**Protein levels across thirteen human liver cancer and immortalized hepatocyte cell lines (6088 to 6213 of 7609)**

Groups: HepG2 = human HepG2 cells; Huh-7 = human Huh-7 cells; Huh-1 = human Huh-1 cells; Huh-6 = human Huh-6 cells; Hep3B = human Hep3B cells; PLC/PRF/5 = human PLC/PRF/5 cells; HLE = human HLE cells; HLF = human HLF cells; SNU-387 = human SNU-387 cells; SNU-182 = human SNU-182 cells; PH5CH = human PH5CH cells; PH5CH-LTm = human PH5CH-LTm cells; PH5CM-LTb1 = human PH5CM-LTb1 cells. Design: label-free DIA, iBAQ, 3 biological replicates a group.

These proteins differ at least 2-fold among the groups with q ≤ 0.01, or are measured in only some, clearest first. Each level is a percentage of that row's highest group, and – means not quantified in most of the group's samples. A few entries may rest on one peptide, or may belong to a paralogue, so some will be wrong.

| Gene | Accession | Protein name | HepG2 | Huh-7 | Huh-1 | Huh-6 | Hep3B | PLC/PRF/5 | HLE | HLF | SNU-387 | SNU-182 | PH5CH | PH5CH-LTm | PH5CM-LTb1 |
| --- | --- | --- | --- | --- | --- | --- | --- | --- | --- | --- | --- | --- | --- | --- | --- |
| TEX2 | Q8IWB9 | Testis-expressed protein 2 | 48 | 58 | 40 | 21 | 53 | 38 | 77 | 47 | 77 | 37 | 64 | 100 | 80 |
| ATF1 | P18846 | Cyclic AMP-dependent transcription factor ATF-1 | 43 | 54 | 50 | 35 | 76 | 31 | 95 | 47 | 62 | 15 | 100 | 90 | 91 |
| PPIL1 | Q9Y3C6 | Peptidyl-prolyl cis-trans isomerase-like 1 | 97 | 55 | 45 | 46 | 100 | 57 | 79 | 81 | 52 | 62 | 68 | 73 | 63 |
| CHMP2B | Q9UQN3 | Charged multivesicular body protein 2b | 21 | 76 | 87 | 35 | 71 | 70 | 50 | 34 | 61 | 34 | 61 | 100 | 94 |
| MLX | Q9UH92 | Max-like protein X | 100 | 19 | 26 | 45 | 15 | 22 | 12 | 36 | 76 | 10 | 51 | – | – |
| TUBB8 | Q3ZCM7 | Tubulin beta-8 chain | 35 | 23 | – | 43 | – | – | 57 | 40 | 29 | 100 | 18 | – | – |
| PIK3C3 | Q8NEB9 | Phosphatidylinositol 3-kinase catalytic subunit type 3 | 82 | 66 | 44 | 52 | 74 | 77 | 61 | 58 | 100 | 83 | 82 | 79 | 75 |
| FZD7 | O75084 | Frizzled-7 | – | 34 | – | – | – | – | 45 | 49 | – | 100 | 70 | 59 | 38 |
| TIMM8A | O60220 | Mitochondrial import inner membrane translocase subunit Tim8 A | 33 | 19 | 20 | 22 | 22 | 12 | 100 | 21 | 74 | 21 | 55 | 88 | 53 |
| TMEM119 | Q4V9L6 | Transmembrane protein 119 | – | – | – | – | – | – | – | – | – | – | 57 | 100 | 14 |
| CEP350 | Q5VT06 | Centrosome-associated protein 350 | 34 | 60 | 47 | 63 | 90 | 52 | 44 | 41 | 47 | 29 | 95 | 100 | 98 |
| OXR1 | Q8N573 | Oxidation resistance protein 1 | 68 | 30 | 48 | 27 | 53 | 9 | 74 | 67 | 27 | 28 | 71 | 100 | 88 |
| PSMB5 | P28074 | Proteasome subunit beta type-5 | 74 | 84 | 84 | 77 | 85 | 95 | 73 | 75 | 45 | 100 | 61 | 66 | 74 |
| NUFIP2 | Q7Z417 | FMR1-interacting protein NUFIP2 | 48 | 93 | 65 | 82 | 89 | 78 | 79 | 83 | 68 | 61 | 85 | 91 | 100 |
| PDE4DIP | Q5VU43 | Myomegalin | 43 | 68 | 59 | 52 | 54 | 55 | 76 | 64 | 62 | 100 | 65 | 50 | 27 |
| CLSTN1 | O94985 | Calsyntenin-1 | 37 | 32 | 13 | 67 | – | – | – | 32 | 55 | – | – | 100 | 64 |
| CRBN | Q96SW2 | Protein cereblon | 21 | 17 | 21 | 11 | 21 | – | 18 | 7 | – | 100 | 15 | 27 | 28 |
| GRTP1 | Q5TC63 | Growth hormone-regulated TBC protein 1 | 12 | – | 17 | 12 | 13 | 100 | – | – | – | – | – | – | – |
| YAP1 | P46937 | Transcriptional coactivator YAP1 | 30 | 42 | 20 | 49 | 44 | 25 | 100 | 51 | 88 | 51 | 50 | 47 | 49 |
| GCC2 | Q8IWJ2 | GRIP and coiled-coil domain-containing protein 2 | 65 | 83 | 73 | 59 | 68 | 100 | 38 | 39 | 72 | 68 | 55 | 57 | 61 |
| DPCD | Q9BVM2 | Protein DPCD | 45 | 32 | 24 | 31 | 41 | 39 | 87 | 92 | 45 | 81 | 85 | 90 | 100 |
| METTL21A | Q8WXB1 | Protein N-lysine methyltransferase METTL21A | 70 | 42 | 60 | 39 | 69 | 63 | 55 | 100 | – | 44 | 21 | 29 | 40 |
| CPB2 | Q96IY4 | Carboxypeptidase B2 | 49 | 44 | – | – | 20 | – | – | – | 100 | 17 | 27 | 56 | 72 |
| GDPD1 | Q8N9F7 | Lysophospholipase D GDPD1 | 47 | 48 | 26 | – | 60 | 100 | 25 | 22 | – | 13 | 18 | 18 | 21 |
| MRPL9 | Q9BYD2 | Large ribosomal subunit protein bL9m | 100 | 57 | 67 | 55 | 46 | 64 | 62 | 65 | 70 | 44 | 53 | 54 | 70 |
| NKD1 | Q969G9 | Protein naked cuticle homolog 1 | 100 | – | – | 24 | – | – | – | – | – | – | – | – | – |
| URM1 | Q9BTM9 | Ubiquitin-related modifier 1 | 27 | 71 | 55 | 31 | 63 | 45 | 47 | 46 | 81 | 36 | 78 | 85 | 100 |
| POLR1B | Q9H9Y6 | DNA-directed RNA polymerase I subunit RPA2 | 77 | 56 | 83 | 93 | 84 | 53 | 64 | 63 | 49 | 63 | 99 | 100 | 96 |
| GTF2E1 | P29083 | General transcription factor IIE subunit 1 | 65 | 100 | 48 | 55 | 81 | 65 | 50 | 33 | 45 | 39 | 72 | 86 | 90 |
| ACACA | Q13085 | Acetyl-CoA carboxylase 1 | 56 | 74 | 100 | 62 | 65 | 74 | 64 | 61 | 48 | 46 | 66 | 51 | 50 |
| PARK7 | Q99497 | Parkinson disease protein 7 | 48 | 56 | 69 | 61 | 48 | 93 | 77 | 61 | 100 | 81 | 45 | 70 | 67 |
| NEMF | O60524 | Ribosome quality control complex subunit NEMF | 61 | 56 | 66 | 60 | 40 | 70 | 56 | 47 | 83 | 100 | 69 | 94 | 94 |
| CAMSAP1 | Q5T5Y3 | Calmodulin-regulated spectrin-associated protein 1 | 32 | 54 | 61 | 94 | 45 | 40 | 95 | 97 | 22 | 100 | 96 | 73 | 57 |
| DBNDD1 | Q9H9R9 | Dysbindin domain-containing protein 1 | 18 | – | – | 37 | 39 | – | – | – | – | – | 100 | 68 | 99 |
| AP3M1 | Q9Y2T2 | AP-3 complex subunit mu-1 | 59 | 69 | 71 | 46 | 51 | 69 | 64 | 65 | 100 | 62 | 40 | 51 | 59 |
| HSP90AA1 | P07900 | Heat shock protein HSP 90-alpha | 78 | 92 | 63 | 65 | 70 | 62 | 63 | 61 | 49 | 81 | 74 | 95 | 100 |
| SLC6A6 | P31641 | Sodium- and chloride-dependent taurine transporter | 22 | 42 | 100 | 77 | 45 | 17 | 25 | 57 | 44 | 22 | 51 | 67 | 50 |
| TRAPPC8 | Q9Y2L5 | Trafficking protein particle complex subunit 8 | 56 | 41 | 69 | 47 | 57 | 54 | 95 | 100 | 85 | 50 | 72 | 74 | 64 |
| PDCD1LG2 | Q9BQ51 | Programmed cell death 1 ligand 2 | – | – | – | – | – | – | – | – | 100 | – | 13 | – | 19 |
| TCF25 | Q9BQ70 | Ribosome quality control complex subunit TCF25 | 53 | 97 | 95 | 48 | 65 | 34 | 45 | 60 | 84 | 63 | 100 | 75 | 43 |
| ZNF622 | Q969S3 | Cytoplasmic 60S subunit biogenesis factor ZNF622 | 79 | 42 | 72 | 100 | 80 | 65 | 47 | 55 | 83 | 70 | 65 | 73 | 82 |
| RAB30 | Q15771 | Ras-related protein Rab-30 | 42 | 56 | 100 | 29 | 24 | 75 | 82 | 70 | 20 | 82 | 12 | – | – |
| AGAP1 | Q9UPQ3 | Arf-GAP with GTPase, ANK repeat and PH domain-containing protein 1 | 100 | 19 | 15 | 68 | 36 | 40 | 97 | 94 | 75 | 73 | 37 | 22 | 39 |
| TMEM134 | Q9H6X4 | Transmembrane protein 134 | – | 11 | – | – | – | – | – | – | 100 | 21 | – | – | – |
| RBL1 | P28749 | Retinoblastoma-like protein 1 | 53 | 49 | 51 | 89 | 47 | 71 | 86 | 94 | 90 | 30 | 78 | 100 | 100 |
| PARP9 | Q8IXQ6 | Protein mono-ADP-ribosyltransferase PARP9 | 48 | 50 | 34 | 84 | 30 | 47 | 19 | 22 | 100 | 9 | 27 | 19 | 21 |
| ANXA8L1 | Q5VT79 | Annexin A8-like protein 1 | – | – | – | – | – | – | – | – | 31 | 100 | 93 | 29 | 23 |
| DUSP1 | P28562 | Dual specificity protein phosphatase 1 | – | – | – | – | – | – | 25 | 10 | – | 100 | – | – | – |
| INPP5D | Q92835 | Phosphatidylinositol 3,4,5-trisphosphate 5-phosphatase 1 | 100 | 19 | 30 | 41 | 17 | – | 35 | 31 | 13 | 29 | 12 | – | – |
| BSCL2 | Q96G97 | Seipin | 53 | 30 | 40 | 12 | – | 64 | 100 | 76 | 39 | 55 | 21 | – | – |
| NDUFAF4 | Q9P032 | NADH dehydrogenase [ubiquinone] 1 alpha subcomplex assembly factor 4 | 62 | 62 | 76 | 62 | 100 | 75 | 78 | 54 | 53 | 44 | 47 | 43 | 36 |
| AKNA | Q7Z591 | Microtubule organization protein AKNA | 7 | 11 | – | 14 | 21 | – | 22 | 8 | 59 | 25 | 23 | – | 100 |
| ATP5IF1 | Q9UII2 | ATPase inhibitor, mitochondrial | 28 | 100 | 36 | 82 | 23 | 67 | 39 | 31 | 72 | 57 | 44 | 65 | 78 |
| PWP2 | Q15269 | Periodic tryptophan protein 2 homolog | 100 | 46 | 55 | 47 | 54 | 77 | 94 | 100 | 39 | 66 | 71 | 67 | 99 |
| APOBEC3C | Q9NRW3 | DNA dC->dU-editing enzyme APOBEC-3C | 29 | 16 | 21 | 70 | 8 | 30 | 34 | 100 | 8 | 16 | 20 | 18 | 22 |
| SYTL4 | Q96C24 | Synaptotagmin-like protein 4 | – | – | 16 | – | – | – | 9 | – | 100 | – | 23 | 13 | 11 |
| SYNC | Q9H7C4 | Syncoilin | – | – | – | – | – | – | 100 | 6 | – | 35 | 18 | 20 | 8 |
| SNX12 | Q9UMY4 | Sorting nexin-12 | 34 | 38 | 64 | 53 | 41 | 90 | 100 | 60 | 97 | 67 | 85 | 93 | 87 |
| HOXC8 | P31273 | Homeobox protein Hox-C8 | – | – | – | 20 | – | 19 | 81 | 100 | – | 29 | – | – | – |
| DNAAF10 | Q96MX6 | Dynein axonemal assembly factor 10 | 53 | 79 | 89 | 50 | 75 | 68 | 100 | 92 | 72 | 95 | 51 | 54 | 37 |
| BECN1 | Q14457 | Beclin-1 | 44 | 43 | 35 | 34 | 42 | 61 | 39 | 43 | 100 | 54 | 44 | 64 | 56 |
| GADD45GIP1 | Q8TAE8 | Large ribosomal subunit protein mL64 | 100 | 48 | 71 | 62 | 52 | 43 | 77 | 69 | 48 | 43 | 56 | 42 | 52 |
| RSPRY1 | Q96DX4 | RING finger and SPRY domain-containing protein 1 | 73 | 26 | 30 | 16 | 23 | 16 | 100 | 44 | 25 | 29 | 13 | 7 | – |
| KALRN | O60229 | Kalirin | 94 | 80 | 60 | 100 | 25 | 14 | 12 | 6 | – | 44 | – | – | – |
| NCBP2 | P52298 | Nuclear cap-binding protein subunit 2 | 55 | 48 | 88 | 79 | 71 | 54 | 56 | 41 | 100 | 73 | 72 | 87 | 87 |
| DCTN4 | Q9UJW0 | Dynactin subunit 4 | 36 | 48 | 59 | 51 | 46 | 49 | 85 | 63 | 100 | 56 | 57 | 61 | 66 |
| GPBP1L1 | Q9HC44 | Vasculin-like protein 1 | 46 | 38 | 18 | – | 76 | – | 24 | 42 | 46 | – | 35 | 86 | 100 |
| CBY1 | Q9Y3M2 | Protein chibby homolog 1 | 16 | – | – | 27 | 30 | – | 71 | 62 | – | 31 | 57 | 100 | 77 |
| IFIH1 | Q9BYX4 | Interferon-induced helicase C domain-containing protein 1 | 55 | 47 | 97 | 19 | 46 | 63 | 73 | 69 | 100 | 45 | 31 | 48 | 56 |
| ATP2A2 | P16615 | Sarcoplasmic/endoplasmic reticulum calcium ATPase 2 | 46 | 62 | 65 | 44 | 49 | 100 | 49 | 52 | 46 | 63 | 45 | 55 | 53 |
| BCAP31 | P51572 | B-cell receptor-associated protein 31 | 26 | 28 | 58 | 34 | 27 | 57 | 40 | 26 | 100 | 42 | 48 | 42 | 43 |
| SEC24B | O95487 | Protein transport protein Sec24B | 83 | 56 | 74 | 53 | 54 | 96 | 43 | 37 | 55 | 100 | 59 | 50 | 52 |
| LSM8 | O95777 | U6 snRNA-associated Sm-like protein LSm8 | 38 | 53 | 34 | 35 | 78 | 29 | 53 | 35 | 81 | 67 | 84 | 100 | 90 |
| CASP2 | P42575 | Caspase-2 | 56 | 76 | 78 | 61 | 50 | 34 | 52 | 45 | 79 | 44 | 91 | 100 | 77 |
| COMMD4 | Q9H0A8 | COMM domain-containing protein 4 | 51 | 45 | 43 | 79 | 55 | 100 | 50 | 87 | 35 | 41 | 51 | 23 | 22 |
| TERF2 | Q15554 | Telomeric repeat-binding factor 2 | 54 | 87 | 100 | 50 | 29 | 43 | 28 | 59 | 58 | 34 | 44 | 43 | 52 |
| RAD21 | O60216 | Double-strand-break repair protein rad21 homolog | 66 | 75 | 79 | 59 | 76 | 47 | 75 | 59 | 68 | 73 | 100 | 99 | 99 |
| GARRE1 | O15063 | Granule associated Rac and RHOG effector protein 1 | 12 | 50 | 25 | 12 | 39 | 19 | 28 | 37 | 27 | 100 | – | 34 | 16 |
| ARHGAP42 | A6NI28 | Rho GTPase-activating protein 42 | – | 57 | 100 | 59 | 16 | 41 | – | – | – | 70 | 28 | – | – |
| ANKRD42 | Q8N9B4 | Ankyrin repeat domain-containing protein 42 | 30 | 100 | 80 | 10 | 17 | 47 | 43 | 14 | – | – | 59 | – | – |
| ZSWIM8 | A7E2V4 | Zinc finger SWIM domain-containing protein 8 | 67 | 72 | 68 | 36 | 25 | 100 | 88 | 92 | 84 | 73 | 63 | 65 | 53 |
| APLP1 | P51693 | Amyloid beta precursor like protein 1 | – | – | – | – | – | – | 6 | – | – | 100 | – | – | – |
| RPRD1A | Q96P16 | Regulation of nuclear pre-mRNA domain-containing protein 1A | 36 | 100 | 23 | 30 | 33 | 21 | 38 | 44 | 17 | 53 | 64 | 11 | 16 |
| NDUFAF5 | Q5TEU4 | Arginine-hydroxylase NDUFAF5, mitochondrial | 100 | 46 | 48 | 54 | 47 | 34 | 43 | 30 | 46 | 42 | 36 | 29 | 24 |
| ADPRS | Q9NX46 | ADP-ribosylhydrolase ARH3 | 80 | 57 | 71 | 93 | 48 | 58 | 97 | 100 | 86 | 73 | 67 | 87 | 96 |
| LPAR1 | Q92633 | Lysophosphatidic acid receptor 1 | – | – | – | – | – | – | – | – | – | – | 100 | 25 | 23 |
| ZFAND1 | Q8TCF1 | AN1-type zinc finger protein 1 | 43 | 46 | 30 | 73 | 35 | 32 | 100 | 59 | 64 | 80 | 60 | 62 | 61 |
| APBB1 | O00213 | Amyloid beta precursor protein binding family B member 1 | – | 14 | – | 33 | 10 | – | 49 | 10 | 21 | 20 | 66 | 77 | 100 |
| SRP54 | P61011 | Signal recognition particle subunit SRP54 | 100 | 59 | 81 | 74 | 48 | 81 | 62 | 66 | 71 | 69 | 51 | 58 | 60 |
| HPS6 | Q86YV9 | BLOC-2 complex member HPS6 | 38 | 23 | 76 | 66 | 45 | 74 | 72 | 58 | 59 | 66 | 79 | 95 | 100 |
| SUPT16H | Q9Y5B9 | FACT complex subunit SPT16 | 92 | 59 | 78 | 55 | 100 | 44 | 66 | 98 | 45 | 56 | 71 | 84 | 91 |
| LRBA | P50851 | Lipopolysaccharide-responsive and beige-like anchor protein | 100 | 75 | 63 | 80 | 74 | 59 | 73 | 72 | 33 | 66 | 47 | 40 | 45 |
| PRKD1 | Q15139 | Serine/threonine-protein kinase D1 | – | 100 | – | – | 39 | – | 6 | 32 | – | 9 | – | – | – |
| DGKK | Q5KSL6 | Diacylglycerol kinase kappa | 100 | 26 | – | 89 | – | – | – | – | – | – | – | – | – |
| CSNK2A1 | P68400 | Casein kinase II subunit alpha | 81 | 58 | 58 | 100 | 64 | 51 | 69 | 71 | 37 | 72 | 86 | 75 | 79 |
| SUMO1 | P63165 | Small ubiquitin-related modifier 1 | 57 | 59 | 37 | 38 | 100 | 45 | 74 | 48 | 69 | 82 | 76 | 92 | 85 |
| EPM2A | B3EWF7 | Laforin, isoform 9 | 39 | 26 | 47 | 77 | 39 | 44 | 29 | 22 | 31 | 100 | 64 | 57 | 45 |
| MTERF4 | Q7Z6M4 | Transcription termination factor 4, mitochondrial | 100 | 25 | 36 | 60 | 45 | 47 | 60 | 59 | 33 | 42 | 57 | 71 | 86 |
| AP2M1 | Q96CW1 | AP-2 complex subunit mu | 51 | 52 | 53 | 48 | 62 | 61 | 63 | 69 | 94 | 100 | 72 | 72 | 71 |
| NOL7 | Q9UMY1 | U3 small nucleolar RNA-associated protein NOL7 | 100 | 46 | 66 | 67 | 65 | 61 | 83 | 74 | 40 | 47 | 69 | 48 | 54 |
| ENGASE | Q8NFI3 | Cytosolic endo-beta-N-acetylglucosaminidase | 60 | – | 50 | 32 | 30 | 6 | 74 | 45 | 100 | 51 | 33 | 48 | 65 |
| KITLG | P21583 | Kit ligand | – | – | – | 100 | 12 | – | – | – | 61 | 24 | 15 | – | – |
| YIPF3 | Q9GZM5 | Protein YIPF3 | 70 | 49 | 47 | 52 | 44 | 69 | 38 | 35 | 100 | 59 | 42 | 50 | 43 |
| COPS7B | Q9H9Q2 | COP9 signalosome complex subunit 7b | 94 | 64 | 42 | 82 | 62 | 29 | 35 | 71 | 72 | 100 | 72 | 82 | 96 |
| MED19 | A0JLT2 | Mediator of RNA polymerase II transcription subunit 19 | 36 | 100 | 47 | 58 | 44 | 23 | 25 | 18 | 15 | 28 | 83 | 24 | 18 |
| RASSF7 | Q02833 | Ras association domain-containing protein 7 | 22 | 43 | 54 | 62 | 75 | 36 | 54 | 63 | 19 | 21 | 85 | 78 | 100 |
| ATXN2 | Q99700 | Ataxin-2 | 54 | 69 | 57 | 67 | 53 | 100 | 83 | 88 | 43 | 77 | 58 | 57 | 70 |
| KDM3A | Q9Y4C1 | Lysine-specific demethylase 3A | 100 | 62 | 57 | 56 | 78 | 21 | 71 | 46 | 10 | 63 | 38 | 8 | 30 |
| ATP6V1G1 | O75348 | V-type proton ATPase subunit G 1 | 65 | 100 | 33 | 58 | 42 | 71 | 66 | 46 | 55 | 44 | 58 | 59 | 58 |
| HABP2 | Q14520 | Factor VII-activating protease | 28 | 20 | 40 | 24 | 32 | 100 | 37 | 34 | 51 | 38 | 23 | 41 | 44 |
| MRPS27 | Q92552 | Small ribosomal subunit protein mS27 | 100 | 38 | 55 | 53 | 39 | 47 | 48 | 53 | 32 | 49 | 45 | 74 | 61 |
| GPN1 | Q9HCN4 | GPN-loop GTPase 1 | 45 | 47 | 66 | 68 | 56 | 47 | 96 | 100 | 64 | 77 | 65 | 69 | 71 |
| VPS13D | Q5THJ4 | Intermembrane lipid transfer protein VPS13D | 15 | – | – | – | – | 100 | 23 | – | – | 28 | 12 | – | – |
| BAZ1B | Q9UIG0 | Tyrosine-protein kinase BAZ1B | 55 | 48 | 68 | 65 | 59 | 56 | 51 | 51 | 48 | 59 | 100 | 82 | 75 |
| LAMA2 | P24043 | Laminin subunit alpha-2 | – | 16 | – | 100 | 35 | 24 | – | – | – | 71 | 37 | – | – |
| MARCHF7 | Q9H992 | E3 ubiquitin-protein ligase MARCHF7 | 24 | 58 | 100 | 41 | 31 | 32 | 29 | 27 | 57 | 54 | 59 | 64 | 87 |
| DCUN1D4 | Q92564 | DCN1-like protein 4 | 42 | 94 | 54 | 24 | 63 | 21 | 33 | 69 | 27 | 27 | 67 | 100 | 63 |
| MOCS3 | O95396 | Adenylyltransferase and sulfurtransferase MOCS3 | 75 | 25 | 55 | 49 | 28 | 78 | 36 | 80 | 29 | 77 | 100 | 26 | 24 |
| TMEM131 | Q92545 | Transmembrane protein 131 | 100 | 81 | 32 | 82 | 53 | 90 | 40 | 51 | 52 | 37 | 51 | 28 | 45 |
| JUNB | P17275 | Transcription factor JunB | 13 | 49 | 48 | 48 | 97 | 71 | 33 | 59 | 91 | 100 | 89 | 44 | 73 |
| CTDP1 | Q9Y5B0 | RNA polymerase II subunit A C-terminal domain phosphatase | 72 | 63 | 24 | 80 | 79 | 43 | 100 | 86 | 40 | 33 | 55 | 99 | 74 |
| STX2 | P32856 | Syntaxin-2 | 12 | 23 | 11 | – | 7 | 20 | 27 | 100 | 99 | 17 | 25 | 25 | 20 |
| PFKL | P17858 | ATP-dependent 6-phosphofructokinase, liver type | 64 | 56 | 59 | 100 | 31 | 88 | 49 | 88 | 94 | 69 | 49 | 35 | 42 |
| RRP8 | O43159 | Ribosomal RNA-processing protein 8 | 89 | 56 | 100 | 83 | 53 | 62 | 100 | 85 | 39 | 65 | 40 | 55 | 49 |
| PIGT | Q969N2 | GPI-anchor transamidase component PIGT | 52 | 41 | 38 | 47 | 47 | 100 | 47 | 69 | 67 | 59 | 31 | 34 | 27 |
| NRM | Q8IXM6 | Nurim | 37 | 59 | 70 | 15 | 68 | 54 | 48 | 53 | 100 | 15 | 33 | – | – |